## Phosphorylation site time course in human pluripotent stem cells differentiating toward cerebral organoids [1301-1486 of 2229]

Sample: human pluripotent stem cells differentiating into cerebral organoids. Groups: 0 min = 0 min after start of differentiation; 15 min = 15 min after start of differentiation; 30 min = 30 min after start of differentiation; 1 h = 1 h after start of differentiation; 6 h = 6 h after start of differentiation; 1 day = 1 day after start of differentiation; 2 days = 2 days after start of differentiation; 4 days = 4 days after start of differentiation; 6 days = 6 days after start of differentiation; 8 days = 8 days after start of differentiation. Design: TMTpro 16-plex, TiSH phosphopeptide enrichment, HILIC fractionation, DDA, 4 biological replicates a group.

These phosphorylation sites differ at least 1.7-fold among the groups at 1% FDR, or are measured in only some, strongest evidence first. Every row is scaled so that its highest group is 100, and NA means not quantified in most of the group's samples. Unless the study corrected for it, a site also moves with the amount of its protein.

Gene	Residue	Protein id	Name	0 min	15 min	30 min	1 h	6 h	1 day	2 days	4 days	6 days	8 days
RPL12	S38	P30050	Large ribosomal subunit protein uL11	81	98	90	92	100	87	74	59	52	43
RIF1	S1046	Q5UIP0	Telomere-associated protein RIF1	89	89	63	43	100	98	70	70	52	52
ATAD5	S86	Q96QE3	ATPase family AAA domain-containing protein 5	91	96	88	100	91	82	80	64	61	53
CTTNBP2	S557	Q8WZ74	Cortactin-binding protein 2	74	75	75	71	76	93	100	73	57	54
RIOK2	S380	Q9BVS4	Serine/threonine-protein kinase RIO2	100	97	100	96	92	90	82	65	64	54
KRT8	S37	P05787	Keratin, type II cytoskeletal 8	100	98	90	92	85	65	52	61	63	58
NUP153	S529	P49790	Nuclear pore complex protein Nup153	100	94	87	83	98	95	100	72	61	52
COBLL1	S998	Q53SF7	Cordon-bleu protein-like 1	85	99	100	94	97	78	53	51	62	63
MAP1B	S1076	P46821	Microtubule-associated protein 1B	37	41	43	41	42	44	46	67	79	100
LRBA	S1100	P50851	Lipopolysaccharide-responsive and beige-like anchor protein	85	97	100	93	93	96	54	58	37	35
TNIK	T581	Q9UKE5	TRAF2 and NCK-interacting protein kinase	91	90	97	100	91	74	61	54	53	57
TOR1AIP1	S242	Q5JTV8	Torsin-1A-interacting protein 1	93	100	100	100	96	80	75	67	61	55
MAP4	S643	P27816	Microtubule-associated protein	100	96	96	95	62	68	89	34	37	45
AFAP1	S668	Q8N556	Actin filament-associated protein 1	35	35	34	34	34	36	37	41	59	100
SRRM2	S746	Q9UQ35	Serine/arginine repetitive matrix protein 2	100	98	94	92	98	66	50	37	53	41
RRBP1	S575	Q9P2E9	Ribosome-binding protein 1	87	100	97	100	89	90	77	65	47	44
SLC38A1	S49	Q9H2H9	Sodium-coupled neutral amino acid symporter 1	81	84	91	100	76	69	74	60	67	36
SALL3	S940	Q9BXA9	Sal-like protein 3	56	58	57	55	54	60	83	100	64	47
PCDH1	S973	Q08174	Protocadherin-1	92	95	97	100	96	78	67	51	50	51
NOP56	S554	O00567	Nucleolar protein 56	98	100	93	66	91	81	78	51	47	41
SKA2	S101	Q8WVK7	Spindle and kinetochore-associated protein 2	100	94	96	94	86	89	84	61	58	53
SALL3	S1268	Q9BXA9	Sal-like protein 3	54	55	55	52	54	60	77	100	60	52
TJP3	S164	O95049	Tight junction protein ZO-3	92	94	92	94	88	95	100	87	58	50
SON	S1952	P18583	Protein SON	100	88	90	96	82	62	48	40	59	49
C1orf226	S258	A1L170	Uncharacterized protein C1orf226	55	53	55	57	56	61	67	81	90	100
GRIP1	T972	Q9Y3R0	Glutamate receptor-interacting protein 1	49	43	46	53	50	56	65	81	89	100
ARHGEF2	S782	Q92974	Rho guanine nucleotide exchange factor 2	44	44	42	45	38	44	61	58	100	40
MAP1B	S1312	P46821	Microtubule-associated protein 1B	49	48	46	51	46	50	63	61	77	100
KCNAB2	S9	Q13303	Voltage-gated potassium channel subunit beta-2	57	60	52	57	60	52	58	68	82	100
TOP2A	S1247	P11388	DNA topoisomerase 2-alpha	97	92	95	96	98	100	99	64	59	57
SEMA6A	S796	Q9H2E6	Semaphorin-6A	98	100	96	91	87	72	54	49	49	53
NCL	T121	P19338	Nucleolin	95	100	98	83	93	84	77	63	58	55
RIF1	S1236	Q5UIP0	Telomere-associated protein RIF1	100	97	97	90	93	83	75	61	58	63
TMX2	T210	Q9Y320	Thioredoxin-related transmembrane protein 2	100	97	97	99	90	80	74	62	55	54
VGF	S420	O15240	Neurosecretory protein VGF	100	92	98	94	87	48	37	43	45	59
HMGCS1	S495	Q01581	Hydroxymethylglutaryl-CoA synthase, cytoplasmic	99	98	94	100	98	80	82	54	57	66
STK35	S147	Q8TDR2	Serine/threonine-protein kinase 35	97	100	99	99	98	94	91	80	69	57
EPB41L1	S541	Q9H4G0	Band 4.1-like protein 1	59	59	55	54	61	89	100	90	67	87
MAP1B	T1066	P46821	Microtubule-associated protein 1B	57	53	54	51	60	63	76	67	84	100
PLEKHG3	S1028	A1L390	Pleckstrin homology domain-containing family G member 3	63	67	67	69	69	84	100	90	60	49
KATNBL1	S61	Q9H079	KATNB1-like protein 1	100	96	89	94	92	69	78	43	53	47
MARCKS	S26	P29966	Myristoylated alanine-rich C-kinase substrate	67	72	73	72	71	58	43	42	71	100
EPB41L3	S762	Q9Y2J2	Band 4.1-like protein 3	71	72	70	72	65	54	44	35	48	100
TRIM44	T344	Q96DX7	Tripartite motif-containing protein 44	65	62	63	64	53	65	66	82	96	100
CEP131	S150	Q9UPN4	Centrosomal protein of 131 kDa	100	88	85	91	96	82	80	52	58	61
BICD1	S570	Q96G01	Protein bicaudal D homolog 1	98	100	96	94	95	78	71	56	64	73
TP53INP1	S156	Q96A56	Tumor protein p53-inducible nuclear protein 1	48	45	52	51	48	44	55	70	80	100
THRAP3	T874	Q9Y2W1	Thyroid hormone receptor-associated protein 3	94	86	88	100	93	93	100	61	57	55
SSH3	S87	Q8TE77	Protein phosphatase Slingshot homolog 3	93	96	95	100	95	84	78	62	56	54
CASKIN1	S787	Q8WXD9	Caskin-1	56	60	60	56	58	66	82	97	87	100
CCNY	S83	Q8ND76	Cyclin-Y	49	57	58	56	56	56	58	72	89	100
OPLAH	T151	O14841	5-oxoprolinase	98	100	99	100	94	89	90	65	54	53
CHAMP1	S284	Q96JM3	Chromosome alignment-maintaining phosphoprotein 1	49	55	56	55	52	58	72	91	90	100
DIP2B	T283	Q9P265	Disco-interacting protein 2 homolog B	66	53	51	55	71	71	65	77	82	100
EPB41L3	S962	Q9Y2J2	Band 4.1-like protein 3	83	87	85	85	84	70	49	39	55	100
ZNF462	S2172	Q96JM2	Zinc finger protein 462	57	57	58	55	57	60	68	89	93	100
UFD1	S247	Q92890	Ubiquitin recognition factor in ER-associated degradation protein 1	97	100	99	94	96	90	84	61	56	52
ZBED4	S624	O75132	Zinc finger BED domain-containing protein 4	51	51	52	56	56	65	81	93	94	100
WDR43	S77	Q15061	WD repeat-containing protein 43	96	90	90	92	87	78	100	45	53	41
MAP1B	T527	P46821	Microtubule-associated protein 1B	46	44	42	46	47	54	58	52	67	100
EPB41L1	S564	Q9H4G0	Band 4.1-like protein 1	36	37	36	34	42	79	100	63	43	40
PLEKHF2	S226	Q9H8W4	Pleckstrin homology domain-containing family F member 2	48	44	52	54	42	50	61	59	78	100
PSIP1	S526	O75475	PC4 and SFRS1-interacting protein	96	92	100	96	94	79	87	56	50	49
SYAP1	S313	Q96A49	Synapse-associated protein 1	99	100	96	82	90	83	91	56	55	59
PALLD	S1121	Q8WX93	Palladin	58	53	56	57	59	68	88	93	100	87
RANBP2	S1993	P49792	E3 SUMO-protein ligase RanBP2	90	100	97	99	91	91	75	58	54	50
CLIP2	S18	Q9UDT6	CAP-Gly domain-containing linker protein 2	47	50	49	52	50	49	59	62	70	100
FARP1	S427	Q9Y4F1	FERM, RhoGEF and pleckstrin domain-containing protein 1	51	51	49	51	50	52	61	81	95	100
CROCC	S483	Q5TZA2	Rootletin	58	52	56	56	64	59	64	67	82	100
TUT1	S133	Q9H6E5	Speckle targeted PIP5K1A-regulated poly(A) polymerase	97	92	89	85	100	84	82	67	59	52
MORC2	T733	Q9Y6X9	ATPase MORC2	88	83	88	100	77	76	74	57	62	53
CARMIL2	S1423	Q6F5E8	Capping protein, Arp2/3 and myosin-I linker protein 2	92	92	91	100	87	79	67	59	53	50
PPP1R12A	S527	O14974	Protein phosphatase 1 regulatory subunit 12A	47	45	47	51	47	49	53	73	95	100
MAP1A	S2022	P78559	Microtubule-associated protein 1A	53	54	52	53	58	69	68	72	81	100
PES1	S578	O00541	Pescadillo homolog	90	100	89	71	95	85	65	58	51	47
HUWE1	T2366	Q7Z6Z7	E3 ubiquitin-protein ligase HUWE1	100	89	89	81	94	85	81	55	46	43
PHF14	S298	O94880	PHD finger protein 14	61	56	54	60	65	61	60	100	93	95
CASKIN1	T1123	Q8WXD9	Caskin-1	56	48	51	52	47	53	65	76	91	100
MARCKS	S101	P29966	Myristoylated alanine-rich C-kinase substrate	69	75	75	75	65	60	48	56	86	100
NOLC1	S538	Q14978	Nucleolar and coiled-body phosphoprotein 1	100	100	98	97	96	91	93	70	64	56
MKI67	T1315	P46013	Proliferation marker protein Ki-67	96	99	88	86	100	95	99	65	55	65
BABAM1	T27	Q9NWV8	BRISC and BRCA1-A complex member 1	53	54	53	53	57	64	66	93	99	100
TP53BP1	S1430	Q12888	TP53-binding protein 1	97	95	96	96	100	95	84	62	61	57
UBAP2L	S416	Q14157	Ubiquitin-associated protein 2-like	100	97	86	85	100	96	83	55	56	59
PTPRA	S189	P18433	Receptor-type tyrosine-protein phosphatase alpha	43	48	44	50	43	53	73	100	100	84
MCM9	S915	Q9NXL9	DNA helicase MCM9	75	71	72	76	83	95	100	71	60	54
KIF1A	S1094	Q12756	Kinesin-like protein KIF1A	94	90	100	99	88	66	58	55	57	60
KLF3	S250	P57682	Krueppel-like factor 3	56	57	57	56	61	73	87	100	97	85
RASGRF2	S718	O14827	Ras-specific guanine nucleotide-releasing factor 2	96	93	95	100	91	69	60	54	62	65
HMGA1	T78	P17096	High mobility group protein HMG-I/HMG-Y	100	95	98	76	88	84	69	59	50	43
RBM15B	S641	Q8NDT2	Putative RNA-binding protein 15B	51	55	48	50	60	66	57	82	87	100
FAM219A	S72	Q8IW50	Protein FAM219A	54	53	50	52	52	45	45	50	69	100
BUB1	S459	O43683	Mitotic checkpoint serine/threonine-protein kinase BUB1	100	94	93	84	83	64	61	55	53	50
MARCKS	S81	P29966	Myristoylated alanine-rich C-kinase substrate	81	88	89	84	74	66	52	57	75	100
GLCCI1	S398	Q86VQ1	Glucocorticoid-induced transcript 1 protein	60	60	59	55	60	69	86	90	93	100
EAF2	S144	Q96CJ1	ELL-associated factor 2	94	97	97	97	100	80	56	51	48	46
AEBP2	S390	Q6ZN18	Zinc finger protein AEBP2	97	93	99	100	87	82	64	58	54	55
TCOF1	S1257	Q13428	Treacle protein	100	100	93	93	93	82	79	57	51	49
ERBIN	S852	Q96RT1	Erbin	51	53	51	51	50	58	59	81	83	100
LAS1L	S238	Q9Y4W2	Ribosomal biogenesis protein LAS1L	100	98	97	94	94	81	64	60	53	56
TMEM132A	S913	Q24JP5	Transmembrane protein 132A	61	66	64	62	60	55	46	50	69	100
FLNB	S983	O75369	Filamin-B	100	94	94	86	88	74	69	55	60	60
APC	S2830	P25054	Adenomatous polyposis coli protein	56	53	56	57	58	65	70	72	91	100
ADGRL2	S1430	O95490	Adhesion G protein-coupled receptor L2	56	57	59	59	56	62	69	78	91	100
AP3D1	S688	O14617	AP-3 complex subunit delta-1	100	89	86	99	93	78	70	63	59	57
TOP2A	S1491	P11388	DNA topoisomerase 2-alpha	90	89	92	100	89	94	89	65	57	57
TJP2	S266	Q9UDY2	Tight junction protein 2	97	100	94	100	94	82	64	59	51	50
ZNF521	S546	Q96K83	Zinc finger protein 521	54	53	50	48	55	84	99	100	78	76
NAV1	S142	Q8NEY1	Neuron navigator 1	95	97	92	88	100	80	51	54	74	94
SLC4A7	S233	Q9Y6M7	Sodium bicarbonate cotransporter 3	48	46	50	43	41	37	56	100	83	62
TJP1	T354	Q07157	Tight junction protein ZO-1	92	85	81	80	87	92	100	55	57	50
VASH2	S332	Q86V25	Tubulinyl-Tyr carboxypeptidase 2	100	97	91	95	80	56	49	42	66	58
PDLIM5	T110	Q96HC4	PDZ and LIM domain protein 5	56	57	55	53	54	59	64	62	77	100
ING5	T152	Q8WYH8	Inhibitor of growth protein 5	90	89	86	85	93	100	99	78	67	54
DUSP16	S612	Q9BY84	Dual specificity protein phosphatase 16	55	58	62	59	59	64	65	85	100	98
HDLBP	S944	Q00341	Vigilin	100	95	88	94	72	78	82	39	41	42
POLR1G	S459	O15446	DNA-directed RNA polymerase I subunit RPA34	90	86	83	100	84	73	63	59	47	46
NOPCHAP1	S178	Q8N5I9	NOP protein chaperone 1	94	94	90	92	100	97	88	56	59	60
FOXK1	S445	P85037	Forkhead box protein K1	54	54	51	55	57	66	66	98	100	98
MPHOSPH9	S937	Q99550	M-phase phosphoprotein 9	97	98	99	100	93	95	96	63	61	49
PPP1R14A	S26	Q96A00	Protein phosphatase 1 regulatory subunit 14A	100	99	93	90	92	82	64	41	44	66
FGD4	T385	Q96M96	FYVE, RhoGEF and PH domain-containing protein 4	98	95	100	94	97	67	38	37	39	34
PWWP2A	S525	Q96N64	PWWP domain-containing protein 2A	89	95	100	97	92	94	67	65	46	39
LIMCH1	S973	Q9UPQ0	LIM and calponin homology domains-containing protein 1	68	71	72	67	82	100	74	45	45	50
MARCKS	S27	P29966	Myristoylated alanine-rich C-kinase substrate	66	72	72	70	70	57	46	46	72	100
NRBP1	T431	Q9UHY1	Nuclear receptor-binding protein	48	51	51	48	48	56	49	76	85	100
NHSL3	T185	Q9P206	NHS-like protein 3	100	96	89	93	90	90	74	54	57	79
FGD6	S70	Q6ZV73	FYVE, RhoGEF and PH domain-containing protein 6	94	97	96	100	94	75	68	58	61	62
ZNF687	S374	Q8N1G0	Zinc finger protein 687	87	91	94	94	93	100	73	70	52	47
SYNE2	T6365	Q8WXH0	Nesprin-2	47	46	49	50	51	52	56	75	82	100
PCDH7	S701	H0YAH0	Protocadherin-7	100	92	89	90	90	71	55	49	75	79
MYEF2	S17	Q9P2K5	Myelin expression factor 2	58	59	57	57	59	63	71	85	86	100
ARAP3	S695	Q8WWN8	Arf-GAP with Rho-GAP domain, ANK repeat and PH domain-containing protein 3	100	92	93	98	90	76	71	68	63	48
KDM5B	S1384	Q9UGL1	Lysine-specific demethylase 5B	62	67	64	57	48	72	100	81	75	85
MBD3	S86	O95983	Methyl-CpG-binding domain protein 3	85	97	100	98	82	82	61	59	55	55
NCOR2	T1455	Q9Y618	Nuclear receptor corepressor 2	98	89	88	96	94	97	100	65	66	53
IRS4	S427	O14654	Insulin receptor substrate 4	49	51	52	47	48	52	71	79	92	100
MAP1B	S1653	P46821	Microtubule-associated protein 1B	61	57	61	60	60	65	74	87	88	100
KMT2A	S279	Q03164	Histone-lysine N-methyltransferase 2A	81	72	78	80	82	84	100	63	60	48
MAP7	S202	Q14244	Ensconsin	98	100	96	97	97	80	63	54	57	62
PPP1R12A	S507	O14974	Protein phosphatase 1 regulatory subunit 12A	51	39	48	49	42	39	47	47	100	75
ZNRF2	S145	Q8NHG8	E3 ubiquitin-protein ligase ZNRF2	85	84	86	86	87	100	80	56	50	54
ANKRD17	S2067	O75179	Ankyrin repeat domain-containing protein 17	96	91	88	100	78	72	76	46	46	45
TJP2	T1131	Q9UDY2	Tight junction protein 2	94	94	73	78	100	91	52	36	43	42
RAB34	S13	A0A1C7CYW6	Ras-related protein Rab-34, isoform NARR	100	85	91	92	95	76	75	57	54	60
DNAJC19	S70	Q96DA6	Mitochondrial import inner membrane translocase subunit TIM14	99	95	100	99	90	85	73	62	59	54
EPB41L1	S784	Q9H4G0	Band 4.1-like protein 1	50	55	57	50	58	82	100	99	72	80
NCOR2	S1025	Q9Y618	Nuclear receptor corepressor 2	98	100	97	95	93	98	97	77	56	56
SORBS2	S302	O94875	Sorbin and SH3 domain-containing protein 2	95	96	95	91	100	93	63	47	53	55
ENAH	S537	Q8N8S7	Protein enabled homolog	54	58	59	54	57	56	62	89	100	94
CASP8AP2	S567	Q9UKL3	CASP8-associated protein 2	84	92	92	90	100	99	97	77	62	56
CIT	S440	O14578	Citron Rho-interacting kinase	72	72	73	67	81	94	100	70	56	55
ERCC6L	S807	Q2NKX8	DNA excision repair protein ERCC-6-like	93	95	100	91	89	99	90	73	62	56
RFC1	S312	P35251	Replication factor C subunit 1	97	100	90	100	93	82	77	61	52	55
MARCKS	S145	P29966	Myristoylated alanine-rich C-kinase substrate	60	63	61	60	62	61	54	57	78	100
UTP11	S241	Q9Y3A2	Probable U3 small nucleolar RNA-associated protein 11	95	97	95	100	99	83	78	57	52	49
HNRNPA1	S4	P09651	Heterogeneous nuclear ribonucleoprotein A1	51	52	53	52	53	52	60	79	93	100
UBAP2	T657	Q5T6F2	Ubiquitin-associated protein 2	100	87	94	81	86	79	73	49	53	49
HTATSF1	S403	O43719	17S U2 SnRNP complex component HTATSF1	84	74	74	70	100	69	45	44	50	47
FAN1	S179	Q9Y2M0	Fanconi-associated nuclease 1	99	90	95	99	100	83	84	66	68	54
CRYBG1	S185	Q9Y4K1	Beta/gamma crystallin domain-containing protein 1	80	81	86	100	89	67	40	47	45	48
PRKCQ	S640	A0A087X0I9	Protein kinase C	94	98	100	92	82	78	64	55	53	63
RIF1	S1579	Q5UIP0	Telomere-associated protein RIF1	100	92	94	90	93	81	71	54	59	49
KAT6A	S812	Q92794	Histone acetyltransferase KAT6A	89	92	100	94	81	68	72	61	61	52
TIAM1	S695	Q13009	Rho guanine nucleotide exchange factor TIAM1	53	59	64	56	54	69	83	93	95	100
LARP1B	S90	Q659C4	La-related protein 1B	95	98	91	96	100	77	66	55	61	75
DLGAP1	S169	O14490	Disks large-associated protein 1	88	98	95	100	94	97	82	49	42	46
SALL3	S919	Q9BXA9	Sal-like protein 3	59	59	61	59	57	63	79	100	60	46
HNRNPH1	T107	P31943	Heterogeneous nuclear ribonucleoprotein H	51	53	56	56	51	59	64	88	90	100
FEZ1	S58	Q99689	Fasciculation and elongation protein zeta-1	93	89	97	93	99	100	70	59	50	58
PDLIM5	S111	Q96HC4	PDZ and LIM domain protein 5	57	59	54	52	54	59	63	60	83	100
N4BP1	S288	O75113	NEDD4-binding protein 1	61	59	59	63	58	68	82	100	98	91
HABP4	S108	Q5JVS0	Intracellular hyaluronan-binding protein 4	60	60	58	58	59	62	66	69	84	100
AKAP1	S445	Q92667	A-kinase anchor protein 1, mitochondrial	98	96	100	100	95	85	66	49	50	51
MAP1B	S1438	P46821	Microtubule-associated protein 1B	57	57	58	58	57	63	73	80	85	100
HID1	S653	Q8IV36	Protein HID1	81	83	83	83	81	67	45	41	71	100
FBXW11	S65	Q9UKB1	F-box/WD repeat-containing protein 11	91	100	100	99	95	94	92	71	58	55
PLEKHG3	S618	A1L390	Pleckstrin homology domain-containing family G member 3	48	51	52	53	50	71	100	95	76	59
MTA3	S430	Q9BTC8	Metastasis-associated protein MTA3	92	92	91	93	95	100	95	90	69	57
VIPAS39	S121	Q9H9C1	Spermatogenesis-defective protein 39 homolog	51	43	44	43	46	45	57	100	74	67
CLEC16A	S863	Q2KHT3	Protein CLEC16A	50	49	47	48	50	59	73	88	96	100
POLR1G	S172	O15446	DNA-directed RNA polymerase I subunit RPA34	97	100	100	90	96	83	72	55	54	55
PPP1R9B	S192	Q96SB3	Neurabin-2	60	60	56	56	60	77	80	94	92	100
FAM83F	S4	Q8NEG4	Protein FAM83F	98	96	99	100	82	61	50	49	52	59
AKAP12	T548	Q02952	A-kinase anchor protein 12	56	57	55	50	60	70	81	100	84	78
TP53BP1	S552	Q12888	TP53-binding protein 1	52	50	56	57	53	59	67	88	99	100